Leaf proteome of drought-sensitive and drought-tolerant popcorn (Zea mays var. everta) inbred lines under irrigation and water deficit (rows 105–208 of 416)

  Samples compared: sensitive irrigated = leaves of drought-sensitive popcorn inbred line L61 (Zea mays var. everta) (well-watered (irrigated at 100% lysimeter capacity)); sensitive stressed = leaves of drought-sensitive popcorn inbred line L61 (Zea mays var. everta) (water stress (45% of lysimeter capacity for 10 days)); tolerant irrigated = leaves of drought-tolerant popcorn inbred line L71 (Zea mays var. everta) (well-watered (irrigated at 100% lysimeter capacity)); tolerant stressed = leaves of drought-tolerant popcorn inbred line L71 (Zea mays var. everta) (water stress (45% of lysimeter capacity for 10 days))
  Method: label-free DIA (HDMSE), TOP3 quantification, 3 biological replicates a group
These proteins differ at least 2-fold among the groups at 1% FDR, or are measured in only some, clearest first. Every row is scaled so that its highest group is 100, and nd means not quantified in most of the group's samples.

gene,protein,sensitive irrigated,sensitive stressed,tolerant irrigated,tolerant stressed
LOC100191314,60S ribosomal protein L4-1,46,19,76,100
ZEAMMB73_Zm00001d033128,60S ribosomal protein L10-3,76,22,100,80
ZEAMMB73_Zm00001d032615,Protein TIC110 chloroplastic,13,59,100,76
ZEAMMB73_Zm00001d026490,Plasma membrane ATPase,24,33,100,34
ZEAMMB73_Zm00001d018412,"50S ribosomal protein L9, chloroplastic",100,26,100,82
LOC100279351,Peroxidase,100,11,18,9
ZEAMMB73_Zm00001d043991,DNA binding activity2,97,21,69,100
ZEAMMB73_Zm00001d022032,rRNA N-glycosidase,100,100,37,20
LOC100273118,40S ribosomal protein S3a,66,20,84,100
ZEAMMB73_Zm00001d015852,Lipoxygenase,27,24,100,68
ZEAMMB73_Zm00001d034422,40S ribosomal protein S18,93,19,100,84
LOC100282592,Co-chaperone protein SBA1,70,100,36,25
ZEAMMB73_Zm00001d028775,Thioredoxin superfamily protein,72,100,12,13
ZEAMMB73_Zm00001d048690,Carboxypeptidase,100,41,12,22
ZEAMMB73_Zm00001d051250,Thioredoxin,100,78,30,33
ZEAMMB73_Zm00001d004564,Aconitate hydratase,13,20,100,41
LOC100273379,Reactive Intermediate Deaminase A chloroplastic,32,22,100,74
ZEAMMB73_Zm00001d031325,25.3 kDa heat shock protein chloroplastic,63,100,21,46
LOC100285365,NAD(P)H dehydrogenase (quinone),29,39,100,78
LOC103650331,Beta-glucosidase 17,27,42,19,100
LOC100283545,Thylakoid lumenal 15.0 kDa protein 2 chloroplastic,100,68,27,25
LOC100273052,(+)-neomenthol dehydrogenase,38,14,100,53
SODM4,Superoxide dismutase,87,100,30,29
LOC100280715,40S ribosomal protein S28,100,19,77,76
LOC100272860,Peptidylprolyl isomerase,100,47,42,27
LOC100281070,Glycosyltransferase,79,100,19,25
ZEAMMB73_Zm00001d035400,Cysteine-rich receptor-like protein kinase 10,100,17,29,15
ZEAMMB73_Zm00001d048021,Allene oxide synthase1,100,22,29,16
LOC100283242,40S ribosomal protein S16,86,31,86,100
ZEAMMB73_Zm00001d037818,AIR carboxylase,14,45,79,100
DHAR2,Dehydroascorbate reductase,98,100,30,33
LOC100284394,Glutamate decarboxylase,27,100,25,27
LOC103629356,Plastocyanin,100,22,100,70
AR4,Aldose reductase,93,17,90,100
ZEAMMB73_Zm00001d044434,Putative inactive receptor kinase,37,29,100,83
ZEAMMB73_Zm00001d034059,60S ribosomal protein L13a-1,60,nd,100,21
LOC100285075,Ubiquitin-fold modifier 1,100,14,98,86
ZEAMMB73_Zm00001d029410,Carboxypeptidase,100,21,76,20
LOC100191681,60S ribosomal protein L2,66,18,100,38
LOC100273206,Early nodulin-like protein 9,53,100,29,30
LOC100501088,Lipase-like,100,86,39,30
LOC100191463,UTP--glucose-1-phosphate uridylyltransferase,100,84,34,58
ZEAMMB73_Zm00001d032127,Peptidylprolyl isomerase,100,55,36,25
LOC541714,5-methyltetrahydropteroyltriglutamate--homocysteine S-methyltransferase,55,31,91,100
LOC100282330,60S ribosomal protein L7-1,96,15,100,78
IAAT,Alpha-amylase/trypsin inhibitor,50,24,100,97
LOC100192878,60S ribosomal protein L18,68,22,100,55
ZEAM,Zeamatin,50,24,100,97
LOC100217298,Aldose 1-epimerase,nd,17,73,100
ZEAMMB73_Zm00001d051392,Glutathione peroxidase,100,82,58,34
LOC100192603,Peroxidase,81,100,32,22
ZEAMMB73_Zm00001d036827,Microtubule-associated protein MAP65-1a,100,91,nd,17
LOC100274292,Hydroxyproline-rich glycoprotein family protein,100,78,27,33
LOC100282748,Aldehyde dehydrogenase family 7 member B4,78,100,33,36
ZEAMMB73_Zm00001d043465,50S ribosomal protein L13 chloroplastic,100,21,98,93
ZEAMMB73_Zm00001d005925,Glucose-6-phosphate isomerase,35,33,96,100
LOC100273202,Carboxypeptidase,100,83,17,19
LOC100192865,Proteasome subunit beta,28,100,37,33
ZEAMMB73_Zm00001d014290,Leucine aminopeptidase 2 chloroplastic,30,93,51,100
LOC100193714,Universal stress family protein,86,100,38,25
ZEAMMB73_Zm00001d042869,Aldose reductase,58,100,nd,25
LOC100281148,SNF7 family protein,15,36,47,100
LOC100194089,60S ribosomal protein L17,91,17,100,99
HGGL2,"4-hydroxy-7-methoxy-3-oxo-3,4-dihydro-2H-1,4-benzoxazin-2-yl glucoside beta-D-glucosidase 2, chloroplastic",63,100,36,35
LOC100286153,5-methyltetrahydropteroyltriglutamate--homocysteine S-methyltransferase,100,33,89,77
LOC100193705,Alanine aminotransferase 2 mitochondrial,21,26,100,66
ZEAMMB73_Zm00001d042922,Putative mediator of RNA polymerase II transcription subunit 37c,57,27,40,100
ZEAMMB73_Zm00001d006008,Heat shock protein 90-2,22,54,57,100
LOC100274365,Pentose-5-phosphate 3-epimerase,41,33,64,100
ZEAMMB73_Zm00001d052335,Peroxidase,100,33,39,23
ZEAMMB73_Zm00001d022622,3-dehydroquinate synthase chloroplastic,97,100,33,42
LOC103625946,Tsr2248 protein,100,67,17,22
LOC100281303,Glycosyltransferase,33,34,88,100
LOC100216896,40S ribosomal protein S14,100,25,32,41
LOC100282547,60S ribosomal protein L33-B,89,22,100,92
LOC100276451,Uncharacterized protein,100,31,47,28
LOC541780,Chaperone protein ClpB1,59,100,29,31
LOC100272818,Aspartyl protease AED1,100,90,29,35
ZEAMMB73_Zm00001d033910,Glucose-1-phosphate adenylyltransferase,34,31,100,56
ZEAMMB73_Zm00001d027944,Uncharacterized protein,100,29,65,43
ZEAMMB73_Zm00001d009594,Aspartic proteinase A1,40,100,30,33
RK16,"50S ribosomal protein L16, chloroplastic",97,23,100,94
LOC541983,Polyamine oxidase1,100,87,61,35
LOC100191322,Electron transfer flavoprotein subunit alpha,100,65,24,27
LOC103639086,Peroxidase,100,27,nd,nd
ZEAMMB73_Zm00001d022383,L-ascorbate peroxidase,nd,31,100,nd
ZEAMMB73_Zm00001d037240,Glutathione S-transferase DHAR3 chloroplastic,35,50,76,100
LOC100191612,60S ribosomal protein L6,100,20,79,86
ZEAMMB73_Zm00001d039146,Carboxypeptidase,74,100,29,28
LOC100285843,Probable 6-phosphogluconolactonase,100,88,46,36
BX8,DIMBOA UDP-glucosyltransferase BX8,50,100,32,35
ZEAMMB73_Zm00001d044666,SMAD/FHA domain-containing protein,43,35,100,91
LOC100194345,40S ribosomal protein S17-1,100,31,91,100
LOC100193892,50S ribosomal protein L3-1 chloroplastic,100,19,84,81
ZEAMMB73_Zm00001d044467,50S ribosomal protein L34,100,77,nd,26
SGAT,Serine--glyoxylate aminotransferase,100,31,100,75
ZEAMMB73_Zm00001d038163,"Pyruvate, phosphate dikinase",34,42,45,100
ZEAMMB73_Zm00001d009640,Malate dehydrogenase,43,43,91,100
LOC103636016,Carbamoyl-phosphate synthase (glutamine-hydrolyzing),33,89,68,100
LOC100274270,Ribosomal protein L19,86,19,100,78
LOC100502178,Fructokinase-1,68,37,100,85
LOC100194344,60S ribosomal protein L18,57,24,100,40
LOC100282424,UDP-sulfoquinovose synthase chloroplastic,34,42,79,100
LOC100283176,Stress responsive protein,22,57,53,100